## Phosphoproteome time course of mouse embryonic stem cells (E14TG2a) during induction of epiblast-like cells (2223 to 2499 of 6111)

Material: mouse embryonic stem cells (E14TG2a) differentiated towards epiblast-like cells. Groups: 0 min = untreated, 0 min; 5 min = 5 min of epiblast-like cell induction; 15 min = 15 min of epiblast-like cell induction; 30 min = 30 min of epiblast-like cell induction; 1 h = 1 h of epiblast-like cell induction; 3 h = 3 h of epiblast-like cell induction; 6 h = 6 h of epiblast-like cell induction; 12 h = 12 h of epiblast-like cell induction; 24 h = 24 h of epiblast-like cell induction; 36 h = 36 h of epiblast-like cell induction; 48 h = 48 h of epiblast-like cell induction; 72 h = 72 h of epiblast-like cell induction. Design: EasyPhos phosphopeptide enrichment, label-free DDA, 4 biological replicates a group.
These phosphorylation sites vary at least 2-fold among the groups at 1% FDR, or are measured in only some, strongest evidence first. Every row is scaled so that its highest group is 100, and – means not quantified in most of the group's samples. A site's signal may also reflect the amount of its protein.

gene	site	accession	0 min	5 min	15 min	30 min	1 h	3 h	6 h	12 h	24 h	36 h	48 h	72 h
Mast2	T198	E9Q1Q1	–	76	93	35	100	36	–	–	–	7	–	–
Rtn4	S953	Q99P72	89	90	90	100	88	97	87	77	43	31	50	69
Bend3	S376	Q6PAL0	17	26	29	34	31	27	27	–	38	79	100	88
Bag3	S390	Q9JLV1	84	100	76	80	67	62	85	69	61	55	43	21
Rreb1	S175	Q3UH06	18	85	46	100	55	34	–	7	13	19	11	7
Gtse1	T107	Q8R080	31	87	100	23	41	59	85	51	86	81	34	31
Cep128	S1002	Q8BI22	83	79	80	65	100	69	65	86	70	53	31	33
Celsr1	S2779	O35161	100	43	42	82	52	71	86	60	25	15	24	34
Sipa1l1	S288	Q8C0T5	45	81	100	89	77	50	37	–	18	24	27	67
Pim2	S33	Q62070	–	–	–	–	–	–	–	–	15	100	81	42
Bcl9l	S972	Q67FY2	35	94	71	100	83	30	–	–	21	24	26	–
Spindoc	S313	Q05AH6	29	35	30	31	31	24	31	52	100	73	50	31
Ank3	S914 and/or S917	G5E8K5	82	100	93	66	56	50	42	39	38	24	25	51
Akap12	S282	Q9WTQ5	30	64	100	39	52	20	22	17	–	8	19	–
Fchsd2	S693	Q3USJ8	40	100	99	53	53	–	27	–	40	37	–	–
Fnip1	S760 and/or S763	Q68FD7	39	23	35	40	46	80	100	83	36	43	29	26
Chd7	S2218	A2AJK6	–	–	–	–	27	20	24	24	17	15	29	100
Ccs	S267	Q9WU84	71	100	89	–	27	18	–	–	–	14	–	–
Ccm2	S405	Q8K2Y9	–	100	85	63	40	–	–	–	–	16	–	–
Eme1	S58	Q8BJW7	100	42	–	14	–	17	17	25	21	44	65	–
Srrm2	S1576	Q8BTI8	28	28	23	27	37	72	64	69	49	59	82	100
Nup153	S334	E9Q3G8	–	49	21	–	40	54	35	15	13	8	27	100
Mtus1	S751	Q5HZI1	89	18	61	45	89	91	24	100	46	–	9	–
Niban1	S755	Q3UW53	100	68	91	73	33	–	10	12	14	11	–	11
Nedd4l	S516	Q8CFI0	52	50	37	10	14	11	68	100	68	47	15	10
Atn1	S101	O35126	81	83	71	58	100	85	79	63	47	32	26	29
Ctnnd1	S268	P30999	47	41	29	36	31	28	45	76	80	100	71	71
Cenpc	S680	P49452	78	51	21	28	15	47	64	34	46	100	63	73
Rcor1	S254	Q8CFE3	80	73	83	100	82	74	71	51	44	30	35	40
Ddx10	S807	Q80Y44	–	15	17	–	27	–	85	100	94	77	85	38
Gprasp1	S923	Q5U4C1	47	–	31	–	25	20	–	56	100	70	28	42
Rreb1	S1659	Q3UH06	83	92	100	78	82	84	65	62	66	36	30	45
Chaf1b	S422	Q9D0N7	–	–	8	19	8	11	14	28	35	69	44	100
Trim33	S1134	Q99PP7	13	100	73	67	61	28	15	13	25	43	36	22
Rplp2	S79	P99027	29	47	46	73	100	96	69	46	49	55	57	53
Hmga1	S102	P17095	17	–	–	–	5	6	24	25	–	15	100	–
Tjap1	S452	Q9DCD5	83	95	86	85	100	70	73	54	83	70	47	29
Srgap2	S1053	Q91Z67	23	55	52	67	100	68	28	29	73	65	29	32
Map4k3	S398	Q99JP0	–	25	–	32	35	46	89	100	95	42	–	–
Dgkd	S44	E9PUQ8	–	33	32	–	32	–	8	–	16	70	70	100
Gjb3	S257	P28231	100	83	95	69	55	–	20	41	–	–	–	–
Arid1a	S699	A2BH40	16	12	38	22	30	51	45	50	50	52	70	100
Nav2	S557	V9GXT3	–	–	–	–	–	–	9	64	100	99	58	–
Arhgef11	S656	E9Q0A3	57	100	79	85	63	–	–	7	13	–	13	–
Aff1	S328	O88573	–	100	96	89	72	23	–	–	–	–	–	–
Sec62	S341	Q8BU14	59	–	19	–	42	40	100	4	26	16	3	–
Akap12	S895	Q9WTQ5	16	27	18	36	78	100	59	48	42	22	34	42
Lrrc42	S399	Q8R2U7	36	28	24	28	22	42	32	50	92	86	100	75
Golga4	S40	Q91VW5	36	68	79	94	100	71	28	31	33	47	23	12
Sfr1	S146	Q8BP27	–	20	24	14	20	28	36	22	43	100	35	26
Mast2	S1261	E9Q1Q1	26	100	86	24	17	–	–	–	–	12	–	–
Smc1b	S1241 and/or S1244	Q920F6	–	–	34	12	–	27	23	45	44	64	100	66
Edc4	S491	Q3UJB9	100	86	43	57	22	–	11	24	7	–	–	4
Ssb	S92	P32067	65	65	59	55	58	59	44	27	28	31	89	100
Oxr1	S202	Q4KMM3	–	46	100	89	64	31	17	–	–	12	–	–
Stx12	S142	Q9ER00	69	79	91	97	100	76	52	97	84	50	28	15
Fam117a	S67	Q7TNF9	84	97	90	100	75	43	34	52	40	52	35	32
Trip12	S1030	G5E870	55	37	47	21	41	50	71	47	100	97	53	30
Neo1	S1225	P97798	18	23	22	61	43	53	67	100	30	25	19	37
Rybp	S214	Q8CCI5	28	32	33	29	47	99	100	77	40	–	41	79
Dnajc6	S679	Q80TZ3	–	6	44	100	73	93	72	76	72	26	–	5
Snx2	T104	Q9CWK8	28	93	100	78	86	49	41	31	36	40	11	25
Ahnak	S2985	E9Q616	29	100	87	80	46	–	29	–	–	–	–	–
Mink1	S750	Q9JM52	42	29	26	19	25	26	51	56	100	65	41	35
Dhx38	T266 and/or T270	Q80X98	–	–	21	85	84	100	79	72	73	77	77	73
Rif1	S2178	Q6PR54	16	20	34	9	24	37	54	36	59	100	61	66
Sec16a	S2101	E9QAT4	59	100	84	88	63	56	55	39	46	26	14	30
Stx12	S139	Q9ER00	69	79	91	97	100	76	52	97	84	50	28	15
Cdc6	S421	O89033	30	34	26	–	19	38	35	34	53	100	20	14
Atxn2	S832	O70305	33	29	30	28	28	54	78	100	88	81	96	92
Blm	T122	O88700	17	65	100	–	–	19	–	–	12	–	13	19
Kmt2c	S2814	Q8BRH4	–	54	51	78	100	62	27	21	18	–	–	–
Vipas39	S119	Q8BGQ1	100	50	36	26	13	13	7	20	9	6	18	15
Lin28b	S218	Q45KJ6	–	–	–	–	7	–	–	15	–	18	42	100
Ahdc1	S99	Q6PAL7	37	73	66	32	27	–	–	22	25	51	59	100
Dmtn	S289	Q9WV69	100	97	77	77	78	71	71	69	71	51	43	28
Zfyve16	S927	Q80U44	54	100	93	90	72	48	38	37	46	74	37	48
Nacc1	S174	Q7TSZ8	26	25	24	–	24	28	32	26	43	100	57	35
Lzts2	S572	Q91YU6	28	27	31	23	23	23	21	–	31	45	76	100
Trpm7	S552	Q923J1	27	69	100	75	45	23	–	–	–	32	57	46
Wdr44	S27	Q6NVE8	44	60	43	55	57	76	76	78	100	87	61	29
Pum2	S102	Q80U58	28	23	23	24	40	49	73	81	76	100	51	25
Fkbp15	T1093	Q6P9Q6	100	71	59	46	29	30	55	92	51	30	19	21
Phc1	S904	Q64028	15	100	53	37	12	21	25	41	62	91	46	45
Zbed3	S191	Q9D0L1	–	37	40	30	31	16	23	15	44	100	30	59
Bnip2	S114	O54940	42	95	75	90	100	70	55	7	39	59	41	35
Epb41l2	S630	O70318	67	100	83	18	23	–	–	24	19	14	–	–
Brd1	S1055	G5E8P1	80	75	74	89	84	100	91	90	59	41	38	60
Ep400	S315	Q8CHI8	35	59	86	100	84	42	39	36	44	54	36	28
Basp1	S218	Q91XV3	–	–	–	–	–	15	22	34	100	86	48	42
Dnmt3b	T187	O88509	–	–	–	–	–	–	–	–	16	39	100	94
Ptk2	S910	P34152	–	54	45	74	94	100	61	32	21	40	46	42
Camsap3	S555	Q80VC9	28	100	96	74	75	55	34	37	49	68	48	38
Znf281	S197	Q99LI5	–	78	100	99	38	–	12	–	–	–	27	–
Cabin1	S2126	G3X8Q1	39	60	85	76	100	19	22	9	14	12	9	13
Pogz	S442	Q8BZH4	15	50	40	40	37	38	35	35	42	34	44	100
Map7	S316	O88735	61	50	38	46	49	62	85	100	64	36	27	21
Cep135	T1134	Q6P5D4	–	100	95	95	90	63	38	33	26	32	23	34
Plekha2	S184	Q9ERS5	59	100	93	67	37	42	23	19	23	50	43	50
Prr11	S315	Q8BHE0	100	58	45	24	44	58	88	53	58	50	35	41
Erbin	S912	Q80TH2	52	11	17	–	16	29	80	100	27	–	15	10
Styxl2	S429	Q148W8	4	15	12	17	23	27	46	100	32	59	13	–
Atn1	T638 and/or S646	O35126	100	76	67	77	76	73	73	68	41	26	40	39
Hnrnpa2b1	S102	O88569	–	28	–	–	11	–	–	–	–	7	100	55
Mki67	T1363	E9PVX6	26	38	49	19	26	48	82	43	64	90	48	100
Jmjd1c	S471	Q69ZK6	16	10	11	10	11	18	24	33	30	100	20	40
Prrc2b	T823	Q7TPM1	100	32	41	33	37	62	52	59	40	39	14	–
Shroom3	S755 and/or S756	Q9QXN0	–	99	100	74	68	42	–	–	–	27	–	15
Grk6	S484	O70293	33	34	27	44	52	44	48	69	92	100	89	78
Map1a	S1762	Q9QYR6	18	49	44	61	100	69	64	39	65	94	90	83
Tp53bp1	S318	P70399	35	15	28	27	19	17	9	23	11	47	100	93
Sipa1l1	S1372	Q8C0T5	57	23	13	32	30	–	60	100	79	–	88	–
Ccdc88a	S1417	Q5SNZ0	62	95	100	63	50	38	47	35	31	30	23	–
Akirin2	S18	B1AXD8	29	28	30	38	39	50	53	33	79	100	50	62
Cic	S1809	Q924A2	64	100	82	84	85	53	47	40	40	38	33	59
Gse1	S857	Q3U3C9	36	34	35	29	34	23	35	34	–	81	100	88
Polr2a	S1833	P08775	15	69	77	64	94	81	67	95	100	100	76	42
Bnip3	S88	O55003	46	57	55	65	51	50	21	22	94	71	100	45
Cdc6	S423	O89033	31	29	26	–	19	35	40	37	63	100	21	15
Afdn	S1499	Q9QZQ1	100	–	–	–	–	20	50	91	67	54	55	36
Epb41l1	S639	Q9Z2H5	100	17	15	17	18	29	56	71	32	19	15	–
Foxd3	S46	Q61060	40	31	20	19	23	50	56	72	80	100	72	77
Ldb1	S302	P70662	–	11	27	–	–	24	17	47	–	83	100	68
Tom1	S160 and/or T164	O88746	24	63	100	47	30	23	28	21	28	49	26	37
Skt	S353	A2AQ25	–	100	78	67	56	18	–	–	–	68	–	–
Atf7ip	S514	Q7TT18	43	41	37	42	30	32	47	62	73	100	88	59
Mybl2	S282 and/or S283	P48972	69	69	68	100	80	61	47	71	52	42	32	24
Yap1	S94	P46938	79	100	62	78	31	18	31	30	14	63	46	10
Zfand3	S129	Q497H0	21	36	27	28	37	44	59	100	91	96	68	62
Arhgap23	S1457	Q69ZH9	55	79	62	91	100	75	52	39	37	36	23	20
Arid4b	S830	A2CG63	23	81	69	73	43	39	42	43	46	100	83	63
Xrn2	S485	Q9DBR1	39	18	10	10	9	8	46	100	29	31	21	23
Rrm2	T6	P11157	–	–	–	–	–	12	17	12	39	100	49	–
Ppfia1	S785	B2RXW8	31	51	77	100	84	51	28	12	–	–	24	–
Eif4ebp2	S2	P70445	–	17	19	11	27	34	48	57	48	100	59	19
Iws1	S666	Q8C1D8	13	100	96	90	35	16	13	11	16	28	18	16
Nisch	S543	Q80TM9	84	69	40	38	11	7	100	10	19	10	11	30
Zc3hav1	T263	D3Z5I1	6	100	86	100	93	94	86	78	44	6	–	–
Prrc2c	S901	Q3TLH4	24	26	18	51	43	52	30	96	77	100	79	22
Hirip3	S389	Q8BLH7	48	32	32	36	38	30	31	95	96	100	69	45
Zc3h14	S85	Q8BJ05	31	76	94	100	97	39	31	42	41	44	44	46
Phf3	S655	B2RQG2	8	100	56	48	48	48	39	36	–	78	28	11
Prrc2a	S454	Q7TSC1	35	70	100	30	34	18	–	–	–	13	–	–
Cdc20	T70	Q9JJ66	33	29	34	31	36	52	82	98	86	100	48	52
Ubxn6	S36	Q99PL6	100	66	44	23	38	77	68	92	100	50	44	43
Ctage5	S572	H3BKH2	83	45	47	71	79	65	62	100	85	52	35	23
Eif4g3	S267	Q80XI3	78	75	54	42	53	56	36	42	32	21	27	100
Aggf1	S18	Q7TN31	6	27	31	37	40	59	100	78	65	92	57	52
Scaf4	S1161	Q7TSH6	38	24	34	43	59	91	96	85	61	58	70	100
Lsr	S328	Q99KG5	–	–	–	–	–	–	–	–	5	18	32	100
Cenpu	S186	Q8C4M7	49	87	85	100	74	53	35	24	26	36	27	33
Zc3hc1	S24	Q80YV2	20	29	31	29	49	57	69	100	80	89	94	77
Cpsf7	S48	Q8BTV2	67	36	37	48	63	68	79	72	70	100	88	79
Map4k4	S556	P97820	100	85	73	28	13	38	44	39	20	25	10	37
Zc3hav1	S262	D3Z5I1	–	–	–	–	–	8	–	100	–	–	–	–
Jmjd1c	S138	Q69ZK6	11	20	39	33	52	53	37	49	43	34	42	100
Larp1	S845	Q6ZQ58	10	11	14	44	31	26	76	40	24	89	100	63
Aak1	S616	Q3UHJ0	–	21	20	17	–	61	66	82	95	100	61	11
Rapgef1	S473	Q91ZZ2	–	27	27	40	39	58	93	100	92	91	38	38
Dcp1a	S543	Q91YD3	100	74	67	24	44	52	55	62	54	33	40	25
Nup50	S234	Q9JIH2	52	78	100	72	41	42	45	28	45	58	39	41
Dnmt3l	S41	Q9CWR8	–	–	–	–	–	–	–	–	50	86	100	13
Dusp9	S419	Q7TNL7	–	–	–	–	–	–	10	12	25	23	100	83
Trim24	S763	Q64127	35	52	45	21	13	45	100	57	58	45	30	55
Vim	S56	P20152	62	30	57	22	21	45	44	75	100	38	34	8
Scrib	T1353	Q80U72	17	100	97	59	87	30	18	9	15	29	14	16
Cobll1	S993	Q3UMF0	–	30	25	33	38	29	20	28	38	54	80	100
Gripap1	S657	Q8VD04	–	18	17	37	70	60	69	85	100	67	84	55
Itprid2	S640	Q922B9	–	49	86	100	64	17	–	–	–	–	–	34
Nsd1	S2469	O88491	71	100	68	57	38	–	17	12	55	58	28	–
Jak3	S20	Q62137	59	90	100	73	81	29	19	–	14	–	–	–
Zfp36l1	S92	P23950	–	100	89	67	57	34	14	–	–	13	–	–
Tmem201	S599 and/or S602	A2A8U2	19	32	44	50	54	100	47	31	–	33	–	7
Pdpk1	S244	Q9Z2A0	100	81	64	72	72	65	67	45	39	27	38	35
Etv5	S248	Q9CXC9	100	67	47	47	19	–	–	–	–	9	–	–
Ep400	T922	Q8CHI8	30	29	30	30	30	26	34	45	46	44	100	77
Mki67	S1246	E9PVX6	54	39	47	24	48	65	83	45	78	90	56	100
Med1	S772	Q925J9	100	20	16	14	24	67	49	59	36	22	31	66
Zmynd8	S436	A2A484	26	37	36	38	38	35	33	38	47	68	90	100
Fam169a	S359	Q5XG69	25	29	37	45	45	40	41	54	99	100	87	60
Peak1	S565	Q69Z38	21	69	63	73	100	100	98	75	86	55	50	49
Bclaf3	S15	A2AG58	41	45	52	53	62	67	85	100	65	60	32	29
Tex14	S186	Q7M6U3	–	27	–	–	19	43	49	46	100	61	77	16
Edc4	S683	Q3UJB9	100	75	–	22	10	–	–	–	–	–	–	–
Mybbp1a	S1308	Q7TPV4	16	78	100	19	36	52	74	43	74	94	60	58
Tnks1bp1	S568	P58871	24	97	100	90	93	81	53	33	21	26	31	48
Gle1	S99	Q8R322	36	79	100	84	80	54	26	41	32	29	35	32
Cdt1	T165	Q8R4E9	63	100	88	69	69	61	50	55	68	79	41	30
Zfp280d	S120	V9GWW1	22	100	75	–	22	27	20	–	–	23	24	–
Pagr1a	S236	Q99L02	54	60	100	83	60	43	44	31	36	27	31	41
Ccpg1	S187 and/or S189	Q640L3	30	–	26	15	47	68	88	100	70	34	37	–
Srrm2	S1335	Q8BTI8	9	13	7	13	18	27	20	–	8	16	23	100
Dock6	S882	E9QPN7	76	100	52	73	33	53	60	–	13	20	–	–
Med1	S1481	Q925J9	100	86	64	75	78	89	74	85	53	14	36	55
Vcpip1	S997	Q8CDG3	27	39	22	35	45	65	77	100	76	44	74	88
Foxo1	S316	Q9R1E0	–	10	–	–	–	–	50	98	93	63	100	16
Anln	T396	Q8K298	16	50	53	16	46	62	100	50	78	90	50	46
Gtf2f1	S433	Q3THK3	100	63	62	10	15	44	46	48	45	59	51	77
Nopchap1	S66	Q9CX66	–	62	93	100	63	27	–	–	–	–	–	25
Irf2bpl	S641	Q8K3X4	43	47	75	62	100	69	43	40	23	13	15	23
Pum2	S587	Q80U58	64	84	100	70	55	15	–	–	–	–	13	–
Skt	S326	A2AQ25	25	53	36	54	79	56	51	72	100	83	56	35
Dnmt1	S138	P13864	–	87	100	99	–	–	–	–	12	22	–	–
Kdm3b	S290	Q6ZPY7	41	87	100	88	65	43	36	32	18	33	18	14
Ndc1	S470 and/or S473	Q8VCB1	80	63	63	16	51	68	91	48	90	100	81	87
Hmga1	S36	P17095	42	45	57	35	37	35	52	32	40	62	57	100
Slain2	S414	Q8CI08	100	53	32	32	33	–	70	–	70	65	31	19
Bad	S170	Q61337	–	100	82	57	25	23	18	24	–	16	70	33
Dab2ip	S992	Q3UHC7	28	64	69	95	100	94	48	–	32	26	12	–
Pkp2	S135	Q9CQ73	14	14	–	–	–	17	37	54	63	100	49	50
Dnajc2	S49	P54103	31	33	24	35	60	64	64	58	57	100	80	37
Arl6ip6	S80	Q8BH07	51	60	92	100	97	52	46	32	50	38	23	–
Sos1	T1249	Q62245	83	69	63	93	100	66	39	22	38	51	23	19
Arhgef18	S935	Q6P9R4	–	100	88	79	66	–	–	–	–	13	–	–
Zdhhc5	S395	Q8VDZ4	100	72	41	51	36	24	10	–	–	–	–	–
Slain2	S350	Q8CI08	–	–	–	–	9	38	63	100	74	24	17	18
Brd1	S1052	G5E8P1	81	73	72	89	85	100	90	89	58	41	38	60
Msantd2	S27	Q6NZR2	100	38	21	40	29	31	29	53	87	54	60	18
Baz2b	S1513	A2AUY4	63	100	60	25	38	59	16	11	33	–	–	–
Add1	S12	Q9QYC0	39	74	87	100	72	50	24	19	21	19	9	10
Sptbn1	T2319	Q62261	43	30	30	12	14	39	82	100	89	68	45	36
Fbrsl1	S176	E9Q9T0	80	71	100	90	54	–	56	54	16	–	–	19
Lsr	S308	Q99KG5	–	–	–	–	–	–	–	–	–	17	20	100
Zc3hc1	T28	Q80YV2	54	41	24	18	31	35	53	77	68	100	70	27
Senp3	S42	Q9EP97	18	79	66	100	43	26	19	20	30	35	–	–
Rif1	S2090	Q6PR54	24	34	22	49	44	39	79	70	63	56	77	100
Itgb3bp	S28	Q9CQ82	–	100	78	67	35	15	11	13	–	–	16	–
Bora	S188	Q8BS90	39	27	34	72	60	46	59	65	95	100	17	–
Mki67	T377	E9PVX6	36	16	34	24	40	61	87	49	56	56	55	100
Nusap1	S318	Q9ERH4	36	45	58	15	45	63	100	32	77	57	45	72
Arhgap23	S1454	Q69ZH9	55	76	62	91	100	75	52	39	37	36	23	20
Add3	S42	Q9QYB5	61	81	97	95	100	70	77	51	48	34	–	31
Rbm3	S143	O89086	27	36	33	31	49	47	100	74	71	95	72	53
Crtc2	S612	Q3U182	100	54	20	19	17	–	–	–	8	9	12	–
Znf653	S182	Q6YND2	45	30	41	23	36	34	32	41	34	43	73	100
Trerf1	T773	Q8BXJ2	70	100	54	51	21	13	–	–	19	24	20	23
Q3TEI4	S964	Q3TEI4	28	20	16	21	17	27	59	57	86	46	100	44
Pard3	S692	Q99NH2	15	45	81	100	78	36	21	25	46	23	45	57
Zc3h7b	T224	F8VPP8	–	49	72	100	62	32	–	–	–	–	7	14
Pphln1	S208	Q8K2H1	–	–	–	–	–	–	–	–	14	100	94	77
Znf106	S1279	O88466	–	67	–	100	–	–	–	–	8	12	–	–
Eif4ebp1	S64	Q60876	21	41	52	51	74	100	97	88	73	72	86	46
Mideas	T647	E9Q2I4	41	100	84	92	60	29	18	13	15	23	21	22
Nr0b1	T228	Q61066	56	100	90	37	29	22	–	18	13	–	–	–
Lima1	S59	Q9ERG0	100	47	32	15	–	–	–	–	–	–	62	28
Bcl2l14	S139	Q9CPT0	32	100	86	24	–	–	–	–	–	–	–	–
Sipa1l1	S1543	Q8C0T5	45	100	96	88	–	50	35	53	47	–	18	21
Myrf	S138 and/or S148	Q3UR85	–	–	–	–	–	–	–	–	43	100	20	–
Bbx	S477 and/or S479	Q8VBW5	–	14	27	37	22	63	46	100	60	63	35	60
Myo9b	S1327	Q9QY06	100	85	52	53	26	22	25	36	36	30	28	19
Phf3	S658	B2RQG2	28	75	100	41	24	44	45	20	28	38	23	9
Reep1	S152	Q8BGH4	100	54	42	62	45	52	39	42	14	–	–	–
Rsl1d1	T407	Q8BVY0	43	51	65	22	48	58	85	45	78	100	56	85
Cdca5	S178	Q9CPY3	38	44	58	12	45	62	100	49	71	98	48	66
Dis3l2	S31	Q8CI75	100	42	53	36	45	51	64	39	53	17	18	26
Chd6	S2662	A3KFM7	28	35	38	37	39	34	35	44	45	58	79	100
Hmgxb4	S490	Q80Y32	30	52	57	58	52	43	51	64	97	100	94	70
Kank2	T14	Q8BX02	66	85	100	21	34	31	67	58	69	34	27	26
Strbp	S470	Q91WM1	57	59	51	37	27	45	40	55	46	52	76	100
Plekha1	S308	Q8BUL6	30	37	33	16	21	–	–	–	31	100	86	88
Mtbp	S633	Q8BJS8	85	100	88	80	69	56	64	39	28	30	23	27
Map1b	S1260	P14873	40	47	38	49	41	48	43	35	36	68	100	87
Ska3	T120	Q8C263	53	48	51	36	29	24	–	67	95	100	84	58
Tmem131	S1645	O70472	50	100	83	80	48	48	16	–	–	75	46	51
Cdc42bpa	S1708	Q3UU96	47	–	–	16	29	–	71	100	70	44	40	50
Tomm22	S15	Q9CPQ3	15	42	61	45	21	12	–	13	22	18	64	100
Armh4	S770 and/or S771	Q8BT18	61	64	61	29	39	83	64	100	96	17	16	80
Zbtb21	S1003	E9Q3R9	54	86	87	100	94	52	52	26	30	29	39	43
Ppp6r2	S670	Q8R3Q2	72	100	76	71	83	71	57	42	32	27	25	57
Fsaf1	S51	Q8CIL4	15	–	–	52	43	33	17	32	58	100	–	82
Fbxl19	S388	Q6PB97	–	47	55	64	69	47	36	27	33	56	84	100
Spout1	S381	Q3UHX9	–	17	19	–	37	100	88	76	68	53	76	89
Med1	S795 and/or T805	Q925J9	–	76	77	100	63	22	–	–	–	–	–	–
Srrm2	S2642	Q8BTI8	15	54	100	59	69	47	14	12	12	16	29	34
Myo18a	S2016	Q9JMH9	62	86	58	72	74	82	92	100	72	31	27	52
Rybp	T215	Q8CCI5	28	32	33	29	47	94	100	77	40	–	41	79
Znf410	S97	Q8BKX7	16	51	–	83	100	–	–	–	–	14	–	–